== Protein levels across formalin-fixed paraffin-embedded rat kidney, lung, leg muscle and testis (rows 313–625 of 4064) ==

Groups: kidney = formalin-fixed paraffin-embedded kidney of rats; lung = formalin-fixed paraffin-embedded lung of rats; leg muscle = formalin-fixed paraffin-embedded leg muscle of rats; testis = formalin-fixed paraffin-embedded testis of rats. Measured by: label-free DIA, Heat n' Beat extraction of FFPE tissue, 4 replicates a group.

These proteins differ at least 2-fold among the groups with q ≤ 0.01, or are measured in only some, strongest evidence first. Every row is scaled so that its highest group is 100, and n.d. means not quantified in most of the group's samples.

Ilk  kidney = 43, lung = 100, leg muscle = 21, testis = 9
Macrod1  kidney = 17, lung = 5, leg muscle = 100, testis = 7
Clic3  kidney = 6, lung = 100, leg muscle = n.d., testis = 6
Vim  kidney = 8, lung = 100, leg muscle = 31, testis = 29
Fuom  kidney = 100, lung = 11, leg muscle = 15, testis = 2
Acadvl  kidney = 70, lung = 16, leg muscle = 100, testis = 8
Acadsb  kidney = 100, lung = 14, leg muscle = 25, testis = 7
Pm20d2  kidney = 19, lung = 4, leg muscle = 100, testis = 11
Pls1  kidney = 100, lung = 18, leg muscle = n.d., testis = 2
Scly  kidney = 100, lung = 15, leg muscle = 9, testis = 7
Mccc1  kidney = 100, lung = 10, leg muscle = 18, testis = 9
Tmt1a  kidney = 10, lung = 100, leg muscle = 16, testis = 6
Wdr54  kidney = 3, lung = 4, leg muscle = n.d., testis = 100
Mme  kidney = 100, lung = 17, leg muscle = 6, testis = 4
Apoa1  kidney = 18, lung = 100, leg muscle = 21, testis = 9
Spa17  kidney = 2, lung = 2, leg muscle = n.d., testis = 100
Etfb  kidney = 100, lung = 14, leg muscle = 45, testis = 8
Q66H24 (Uncharacterized protein C9orf40 homolog)  kidney = 1, lung = 4, leg muscle = n.d., testis = 100
Nit1  kidney = 100, lung = 15, leg muscle = 8, testis = 20
Hopx  kidney = 8, lung = 100, leg muscle = n.d., testis = 13
Etfa  kidney = 100, lung = 15, leg muscle = 54, testis = 9
Ddah1  kidney = 100, lung = 8, leg muscle = 6, testis = 15
Col5a2  kidney = 3, lung = 28, leg muscle = 100, testis = 9
Dysf  kidney = 19, lung = 17, leg muscle = 100, testis = 8
Sord  kidney = 100, lung = 5, leg muscle = 4, testis = 23
Fgg  kidney = 21, lung = 100, leg muscle = 21, testis = 7
Vdac1  kidney = 100, lung = 12, leg muscle = 73, testis = 7
Acss3  kidney = 100, lung = 10, leg muscle = n.d., testis = 8
Serpinh1  kidney = 35, lung = 100, leg muscle = 75, testis = 12
Mug6  kidney = 17, lung = 100, leg muscle = 17, testis = 8
Fn1  kidney = 37, lung = 100, leg muscle = 54, testis = 10
Gstz1  kidney = 100, lung = 14, leg muscle = 13, testis = 7
Lum  kidney = 8, lung = 46, leg muscle = 100, testis = 13
Icam1  kidney = 9, lung = 100, leg muscle = 5, testis = 2
Shmt2  kidney = 100, lung = 10, leg muscle = 15, testis = 12
Cth  kidney = 100, lung = 2, leg muscle = 1, testis = n.d.
L3hypdh  kidney = 100, lung = 13, leg muscle = 17, testis = 6
Stmn1  kidney = 18, lung = 33, leg muscle = 8, testis = 100
A1i3  kidney = 16, lung = 100, leg muscle = 20, testis = 8
Dab2  kidney = 100, lung = 12, leg muscle = 12, testis = 7
Ak4  kidney = 100, lung = 8, leg muscle = 1, testis = 2
Enpep  kidney = 100, lung = 19, leg muscle = 5, testis = 4
Ndufv1  kidney = 100, lung = 10, leg muscle = 86, testis = 23
Gapdh  kidney = 17, lung = 8, leg muscle = 100, testis = 7
Col3a1  kidney = 4, lung = 22, leg muscle = 100, testis = 10
Glrx  kidney = 15, lung = 25, leg muscle = 100, testis = 3
Itga8  kidney = 6, lung = 100, leg muscle = n.d., testis = 6
Hagh  kidney = 79, lung = 8, leg muscle = 8, testis = 100
Akr1b1  kidney = 10, lung = 25, leg muscle = 46, testis = 100
Dmd  kidney = 12, lung = 17, leg muscle = 100, testis = 8
Afmid  kidney = 100, lung = 5, leg muscle = n.d., testis = 8
Gm2a  kidney = 100, lung = 10, leg muscle = 6, testis = 14
Ndufs1  kidney = 100, lung = 10, leg muscle = 90, testis = 18
Ipo4  kidney = 7, lung = 9, leg muscle = 10, testis = 100
Actn4  kidney = 100, lung = 64, leg muscle = 30, testis = 12
Thop1  kidney = 11, lung = 11, leg muscle = 13, testis = 100
Niban2  kidney = 25, lung = 100, leg muscle = 18, testis = 8
Acss2  kidney = 100, lung = 5, leg muscle = 17, testis = 18
Pcca  kidney = 100, lung = 14, leg muscle = 25, testis = 11
Ca2  kidney = 92, lung = 100, leg muscle = 9, testis = 7
Acad10  kidney = 100, lung = 5, leg muscle = n.d., testis = 7
Scpep1  kidney = 100, lung = 22, leg muscle = 12, testis = 8
Dpysl2  kidney = 13, lung = 100, leg muscle = 12, testis = 13
Slc25a5  kidney = 100, lung = 13, leg muscle = 6, testis = 14
Atp1a2  kidney = n.d., lung = 11, leg muscle = 100, testis = 5
Slc27a1  kidney = 9, lung = 15, leg muscle = 28, testis = 100
Cfl2  kidney = 10, lung = 8, leg muscle = 100, testis = 13
Pgrmc1  kidney = 100, lung = 56, leg muscle = 9, testis = 26
Pxdn  kidney = 57, lung = 100, leg muscle = 45, testis = 7
Ddc  kidney = 100, lung = 9, leg muscle = n.d., testis = 7
Ctnna1  kidney = 53, lung = 100, leg muscle = 13, testis = 12
Ndufb11  kidney = 100, lung = 10, leg muscle = 76, testis = 10
Rsu1  kidney = 29, lung = 100, leg muscle = 26, testis = 10
Lxn  kidney = 16, lung = 100, leg muscle = 36, testis = 7
Phgdh  kidney = 72, lung = 8, leg muscle = 14, testis = 100
Cygb  kidney = 100, lung = 45, leg muscle = 24, testis = 4
Dhtkd1  kidney = 100, lung = 7, leg muscle = n.d., testis = 13
Dctpp1  kidney = n.d., lung = 2, leg muscle = n.d., testis = 100
Odf2  kidney = n.d., lung = 2, leg muscle = n.d., testis = 100
Parva  kidney = 38, lung = 100, leg muscle = 26, testis = 8
Atp6v1g1  kidney = 100, lung = 20, leg muscle = 5, testis = 21
Sgcd  kidney = 4, lung = 29, leg muscle = 100, testis = 8
Pepd  kidney = 100, lung = 12, leg muscle = 22, testis = 12
Mmut  kidney = 100, lung = 10, leg muscle = 35, testis = 13
Hspd1  kidney = 100, lung = 12, leg muscle = 17, testis = 16
Ephx2  kidney = 100, lung = 11, leg muscle = 19, testis = 8
Hoga1  kidney = 100, lung = <1, leg muscle = 5, testis = 5
Hspb2  kidney = n.d., lung = 2, leg muscle = 100, testis = 3
Plec  kidney = 10, lung = 38, leg muscle = 100, testis = 10
Selenbp1  kidney = 63, lung = 100, leg muscle = 33, testis = 10
Bpgm  kidney = 9, lung = 100, leg muscle = 28, testis = 14
Aifm1  kidney = 100, lung = 11, leg muscle = 28, testis = 15
Slc29a1  kidney = 7, lung = 100, leg muscle = n.d., testis = 25
Bag3  kidney = 7, lung = 14, leg muscle = 100, testis = 9
Myh9  kidney = 42, lung = 100, leg muscle = 21, testis = 8
Slc43a2  kidney = 100, lung = n.d., leg muscle = n.d., testis = 2
Sdha  kidney = 100, lung = 11, leg muscle = 58, testis = 16
Gnaq  kidney = 49, lung = 100, leg muscle = 28, testis = 12
Aqp1  kidney = 100, lung = 26, leg muscle = 6, testis = n.d.
Apoe  kidney = 36, lung = 100, leg muscle = 28, testis = 11
Camk2g  kidney = 9, lung = 26, leg muscle = 100, testis = 18
Got2  kidney = 100, lung = 16, leg muscle = 89, testis = 9
Atp6v1e1  kidney = 100, lung = 16, leg muscle = 12, testis = 12
B0BNC9 (Quinone oxidoreductase-like protein 2)  kidney = 100, lung = 4, leg muscle = 25, testis = 9
Myl6bl1  kidney = 4, lung = 9, leg muscle = 100, testis = 16
Idh1  kidney = 100, lung = 19, leg muscle = 13, testis = 20
Echdc2  kidney = 100, lung = 25, leg muscle = 14, testis = 6
Cox5a  kidney = 100, lung = 9, leg muscle = 72, testis = 42
Gnl2  kidney = n.d., lung = 4, leg muscle = 100, testis = 9
Kpna2  kidney = 7, lung = 9, leg muscle = 11, testis = 100
Gda  kidney = 6, lung = 100, leg muscle = 17, testis = 15
Ctsc  kidney = 84, lung = 100, leg muscle = 34, testis = 8
Akap2  kidney = 42, lung = 100, leg muscle = 15, testis = 7
Ndufa4  kidney = 100, lung = 15, leg muscle = 86, testis = 10
Prkra  kidney = 45, lung = 23, leg muscle = 11, testis = 100
Myh6  kidney = n.d., lung = 4, leg muscle = 100, testis = n.d.
Dhrs4  kidney = 100, lung = 5, leg muscle = 4, testis = 6
Ctsz  kidney = 26, lung = 100, leg muscle = 35, testis = 4
Ppa2  kidney = 100, lung = 15, leg muscle = 24, testis = 12
Atp5f1e  kidney = 100, lung = 6, leg muscle = 53, testis = 19
Pccb  kidney = 100, lung = 10, leg muscle = 18, testis = 8
Apoo  kidney = 100, lung = 15, leg muscle = 75, testis = 9
Sh3d21  kidney = n.d., lung = 2, leg muscle = n.d., testis = 100
Gpi  kidney = 27, lung = 13, leg muscle = 100, testis = 12
Auh  kidney = 100, lung = 19, leg muscle = 38, testis = 11
Lyrm7  kidney = 100, lung = 7, leg muscle = 36, testis = 95
Dmgdh  kidney = 100, lung = 19, leg muscle = n.d., testis = 3
Acadl  kidney = 100, lung = 20, leg muscle = 87, testis = 11
Sar1b  kidney = 21, lung = 14, leg muscle = 100, testis = 16
Pdzk1ip1  kidney = 100, lung = 2, leg muscle = n.d., testis = 1
Aspa  kidney = 100, lung = 8, leg muscle = 13, testis = 4
Ndufa7  kidney = 100, lung = 9, leg muscle = 75, testis = 16
Ca5b  kidney = 100, lung = 14, leg muscle = 34, testis = 6
Fahd2a  kidney = 100, lung = 10, leg muscle = 14, testis = 14
Hsd17b10  kidney = 100, lung = 14, leg muscle = 27, testis = 12
Hp  kidney = 32, lung = 100, leg muscle = 18, testis = 12
Gkap1  kidney = 6, lung = 7, leg muscle = 7, testis = 100
Hao2  kidney = 100, lung = n.d., leg muscle = n.d., testis = 4
Ugp2  kidney = 22, lung = 13, leg muscle = 100, testis = 14
Clu  kidney = 25, lung = 54, leg muscle = 9, testis = 100
Cbr1  kidney = 13, lung = 29, leg muscle = 21, testis = 100
Nme7  kidney = 7, lung = 21, leg muscle = 19, testis = 100
Afm  kidney = 14, lung = 100, leg muscle = 15, testis = 13
Ndufa13  kidney = 100, lung = 9, leg muscle = 74, testis = 14
Ranbp1  kidney = 17, lung = 33, leg muscle = 11, testis = 100
AC110981.1  kidney = 20, lung = n.d., leg muscle = 100, testis = 3
Myof  kidney = 40, lung = 100, leg muscle = 41, testis = 8
Snta1  kidney = 17, lung = 7, leg muscle = 100, testis = n.d.
Gstm2  kidney = 10, lung = 25, leg muscle = 13, testis = 100
Trip10  kidney = 30, lung = 76, leg muscle = 100, testis = 10
Rasip1  kidney = 19, lung = 100, leg muscle = 23, testis = 2
Apmap  kidney = 100, lung = 23, leg muscle = 20, testis = 13
Lancl1  kidney = 18, lung = 12, leg muscle = 23, testis = 100
Cspg4  kidney = 16, lung = 100, leg muscle = 52, testis = 11
Cavin3  kidney = 9, lung = 100, leg muscle = 86, testis = 24
Cnn2  kidney = 31, lung = 100, leg muscle = 32, testis = 9
Cpa3  kidney = 6, lung = 10, leg muscle = 100, testis = 4
Pbxip1  kidney = 9, lung = 14, leg muscle = 100, testis = 13
Clic5  kidney = 6, lung = 100, leg muscle = 7, testis = 6
Cap2  kidney = n.d., lung = 6, leg muscle = 100, testis = 47
Hyou1  kidney = 24, lung = 24, leg muscle = 13, testis = 100
Nqo1  kidney = 25, lung = 100, leg muscle = n.d., testis = 8
Ptges3  kidney = 24, lung = 21, leg muscle = 14, testis = 100
Xpnpep1  kidney = 62, lung = 17, leg muscle = 15, testis = 100
Col5a1  kidney = 7, lung = 31, leg muscle = 100, testis = 10
Tomm34  kidney = 11, lung = 14, leg muscle = 19, testis = 100
Ank3  kidney = 100, lung = 25, leg muscle = 37, testis = 11
S100a10  kidney = 23, lung = 100, leg muscle = 61, testis = 8
Myh1  kidney = n.d., lung = 1, leg muscle = 100, testis = n.d.
Tmx4  kidney = 11, lung = 15, leg muscle = 18, testis = 100
Mdh1  kidney = 100, lung = 17, leg muscle = 80, testis = 12
Tst  kidney = 100, lung = 14, leg muscle = 13, testis = 20
Basp1  kidney = 100, lung = 17, leg muscle = 12, testis = 95
Prkaa1  kidney = 29, lung = 36, leg muscle = 100, testis = 8
Lims1  kidney = 22, lung = 100, leg muscle = 16, testis = 7
Uqcrc1  kidney = 100, lung = 11, leg muscle = 95, testis = 28
Dld  kidney = 100, lung = 12, leg muscle = 64, testis = 28
Sco1  kidney = 31, lung = 6, leg muscle = 100, testis = 11
Ift27  kidney = 4, lung = 7, leg muscle = n.d., testis = 100
Acot13  kidney = 50, lung = 8, leg muscle = 100, testis = 14
Acad8  kidney = 100, lung = 12, leg muscle = 58, testis = 16
Prdx4  kidney = 10, lung = 21, leg muscle = 29, testis = 100
Ca3  kidney = n.d., lung = 1, leg muscle = 100, testis = 2
Acot7  kidney = 11, lung = 14, leg muscle = 7, testis = 100
Mlip  kidney = n.d., lung = n.d., leg muscle = 100, testis = 2
Prdx6  kidney = 50, lung = 100, leg muscle = 13, testis = 40
Acsbg1  kidney = n.d., lung = 4, leg muscle = n.d., testis = 100
Ndufb5  kidney = 100, lung = 14, leg muscle = 94, testis = 17
Tln1  kidney = 32, lung = 100, leg muscle = 20, testis = 13
Fam151a  kidney = 100, lung = 17, leg muscle = n.d., testis = 4
Cpt1b  kidney = 8, lung = 11, leg muscle = 100, testis = 28
Tinag  kidney = 100, lung = n.d., leg muscle = 33, testis = 3
Gstp1  kidney = 100, lung = 38, leg muscle = 13, testis = 22
Camk2b  kidney = n.d., lung = n.d., leg muscle = 100, testis = 2
Acot2  kidney = 100, lung = 14, leg muscle = 29, testis = 9
Macf1  kidney = 29, lung = 100, leg muscle = 14, testis = 27
Atp6v1f  kidney = 100, lung = 22, leg muscle = 8, testis = 32
Xylb  kidney = 100, lung = 6, leg muscle = n.d., testis = 13
Serpina3l  kidney = 15, lung = 100, leg muscle = 26, testis = 14
Plxdc2  kidney = 25, lung = 100, leg muscle = n.d., testis = 3
Nipsnap1  kidney = 100, lung = n.d., leg muscle = n.d., testis = 5
Atp5f1b  kidney = 100, lung = 12, leg muscle = 76, testis = 18
Aco1  kidney = 100, lung = 18, leg muscle = 21, testis = 16
Ndufa2  kidney = 100, lung = 10, leg muscle = 70, testis = 16
Tpp2  kidney = 26, lung = 15, leg muscle = 30, testis = 100
Pacsin3  kidney = 13, lung = 19, leg muscle = 100, testis = 5
Lama4  kidney = 25, lung = 100, leg muscle = 67, testis = 13
L2hgdh  kidney = 100, lung = 10, leg muscle = 42, testis = 53
Igh-1a  kidney = 21, lung = 100, leg muscle = 39, testis = 14
Ndufb7  kidney = 50, lung = 9, leg muscle = 100, testis = 13
Capn1  kidney = 72, lung = 67, leg muscle = 100, testis = 13
Pon1  kidney = 23, lung = 100, leg muscle = 30, testis = 10
D2hgdh  kidney = 100, lung = 15, leg muscle = 21, testis = 12
Aco2  kidney = 100, lung = 13, leg muscle = 93, testis = 16
Ndufa3  kidney = 100, lung = 13, leg muscle = 91, testis = 17
Nlrx1  kidney = 100, lung = 48, leg muscle = 81, testis = 6
Hspa9  kidney = 100, lung = 15, leg muscle = 31, testis = 42
Crat  kidney = 44, lung = 8, leg muscle = 69, testis = 100
Gk  kidney = 100, lung = 6, leg muscle = n.d., testis = 2
Ldhc  kidney = 6, lung = 10, leg muscle = 100, testis = 9
Prom1  kidney = 100, lung = 42, leg muscle = n.d., testis = 7
Arhgap1  kidney = 40, lung = 100, leg muscle = 14, testis = 24
Hspg2  kidney = 60, lung = 100, leg muscle = 70, testis = 15
Txnrd3  kidney = 4, lung = 2, leg muscle = n.d., testis = 100
Cand2  kidney = 8, lung = 11, leg muscle = 100, testis = 16
Mpc1  kidney = 100, lung = 10, leg muscle = 59, testis = 16
Mdh2  kidney = 67, lung = 13, leg muscle = 100, testis = 14
Hmgcl  kidney = 100, lung = 12, leg muscle = 20, testis = 16
Akap12  kidney = 15, lung = 56, leg muscle = 24, testis = 100
Dlst  kidney = 100, lung = 14, leg muscle = 54, testis = 13
Ndufc2  kidney = 87, lung = 11, leg muscle = 100, testis = 19
Ndufb9  kidney = 100, lung = 8, leg muscle = 58, testis = 17
Lamb2  kidney = 28, lung = 100, leg muscle = 44, testis = 14
Blvra  kidney = 100, lung = 24, leg muscle = 22, testis = 10
Rps4x-ps13  kidney = 4, lung = 2, leg muscle = n.d., testis = 100
Gsta5  kidney = 100, lung = 40, leg muscle = 9, testis = 84
Nol3  kidney = 7, lung = 37, leg muscle = 100, testis = 6
Epb41l2  kidney = 15, lung = 100, leg muscle = 19, testis = 50
C1qb  kidney = 30, lung = 96, leg muscle = 100, testis = 7
Neb  kidney = 5, lung = 5, leg muscle = 100, testis = 2
Dnaja4  kidney = 15, lung = 17, leg muscle = 41, testis = 100
Fermt2  kidney = 35, lung = 100, leg muscle = 28, testis = 13
Acaa1a  kidney = 100, lung = 17, leg muscle = 8, testis = 20
Sardh  kidney = 100, lung = 10, leg muscle = n.d., testis = 14
Atp6v1d  kidney = 100, lung = 21, leg muscle = 7, testis = 18
Lmna  kidney = 38, lung = 100, leg muscle = 60, testis = 16
Atp5f1a  kidney = 100, lung = 13, leg muscle = 72, testis = 19
Iah1  kidney = 100, lung = 15, leg muscle = 12, testis = 27
Acot1  kidney = 100, lung = 11, leg muscle = 22, testis = 19
Armt1  kidney = 7, lung = 5, leg muscle = 20, testis = 100
Zyx  kidney = 15, lung = 100, leg muscle = 15, testis = 22
Stom  kidney = 9, lung = 52, leg muscle = 10, testis = 100
C4  kidney = 22, lung = 100, leg muscle = 40, testis = 14
Ndufv2  kidney = 100, lung = 10, leg muscle = 72, testis = 24
Map3k20  kidney = 11, lung = 65, leg muscle = 100, testis = 7
Ntpcr  kidney = 23, lung = 11, leg muscle = 23, testis = 100
Eif4b  kidney = 37, lung = 100, leg muscle = 27, testis = 13
Casp6  kidney = 100, lung = 67, leg muscle = n.d., testis = 6
Spta1  kidney = 12, lung = 100, leg muscle = 40, testis = 6
Alkbh3  kidney = 17, lung = 13, leg muscle = 100, testis = 34
Isg15  kidney = 36, lung = 100, leg muscle = n.d., testis = 4
Slc25a13  kidney = 100, lung = 10, leg muscle = 66, testis = 10
Gcsh  kidney = 100, lung = n.d., leg muscle = n.d., testis = 6
Hacl1  kidney = 100, lung = 10, leg muscle = n.d., testis = 58
Cd9  kidney = 22, lung = 100, leg muscle = n.d., testis = 4
C3  kidney = 25, lung = 100, leg muscle = 27, testis = 16
Capns1  kidney = 39, lung = 100, leg muscle = 50, testis = 15
Ndufv3  kidney = 100, lung = 27, leg muscle = 48, testis = 13
Hsp90b1  kidney = 23, lung = 27, leg muscle = 12, testis = 100
Tppp  kidney = 6, lung = 100, leg muscle = 43, testis = n.d.
Itga5  kidney = 26, lung = 100, leg muscle = 73, testis = 11
Ces1d  kidney = 2, lung = 99, leg muscle = 35, testis = 100
Dnaja1  kidney = 60, lung = 41, leg muscle = 4, testis = 100
Serpinf1  kidney = 94, lung = 66, leg muscle = 100, testis = 14
Prelp  kidney = 15, lung = 68, leg muscle = 100, testis = 19
Clec2d11  kidney = 28, lung = 100, leg muscle = 27, testis = 10
Pdia3  kidney = 34, lung = 43, leg muscle = 14, testis = 100
Ndufb8  kidney = 100, lung = 9, leg muscle = 78, testis = 22
Fermt3  kidney = 18, lung = 100, leg muscle = 33, testis = 4
Prdx3  kidney = 100, lung = 12, leg muscle = 46, testis = 27
Atp5if1  kidney = 100, lung = 24, leg muscle = 9, testis = 63
Lmo7  kidney = 26, lung = 100, leg muscle = 21, testis = 2
Hrc  kidney = n.d., lung = 3, leg muscle = 100, testis = n.d.
Ndufs3  kidney = 100, lung = 10, leg muscle = 64, testis = 13
Septin11  kidney = 44, lung = 100, leg muscle = 25, testis = 15
Acsf3  kidney = 100, lung = 12, leg muscle = 29, testis = 11
Tgm2  kidney = 39, lung = 100, leg muscle = 16, testis = 16
Bdh1  kidney = 100, lung = 5, leg muscle = n.d., testis = 35
Arl3  kidney = 16, lung = 12, leg muscle = 10, testis = 100
Decr1  kidney = 100, lung = 16, leg muscle = 14, testis = 24
Emilin1  kidney = 39, lung = 100, leg muscle = 14, testis = 13
Ruvbl1  kidney = 18, lung = 26, leg muscle = 15, testis = 100
Lamb1  kidney = 89, lung = 98, leg muscle = 100, testis = 15
Ogdh  kidney = 100, lung = 22, leg muscle = 77, testis = 14
Apoa2  kidney = 38, lung = 100, leg muscle = 17, testis = 10
Lims2  kidney = 32, lung = 100, leg muscle = n.d., testis = 7
Lztfl1  kidney = 33, lung = 13, leg muscle = n.d., testis = 100
Larp1b  kidney = 17, lung = 6, leg muscle = n.d., testis = 100
Hsd17b4  kidney = 100, lung = 17, leg muscle = 9, testis = 31
Pgm5  kidney = 12, lung = 100, leg muscle = 69, testis = 10
Atp5pf  kidney = 100, lung = 11, leg muscle = 60, testis = 16
Cd48  kidney = 15, lung = 100, leg muscle = 31, testis = 7
Pabpc6  kidney = 21, lung = 19, leg muscle = 13, testis = 100
Gnl1  kidney = 51, lung = 36, leg muscle = 14, testis = 100
Nfs1  kidney = 100, lung = 14, leg muscle = 19, testis = 35
ENSRNOG00000066942  kidney = 22, lung = 24, leg muscle = 100, testis = 12
Lgmn  kidney = 100, lung = 11, leg muscle = 4, testis = 8
Git1  kidney = 14, lung = 25, leg muscle = 12, testis = 100
Idh3a  kidney = 80, lung = 15, leg muscle = 100, testis = 25
Itih4  kidney = 20, lung = 100, leg muscle = 17, testis = 13
Gls  kidney = 100, lung = 17, leg muscle = 23, testis = 10
Sptan1  kidney = 78, lung = 100, leg muscle = 23, testis = 19
Dusp29  kidney = n.d., lung = n.d., leg muscle = 100, testis = 6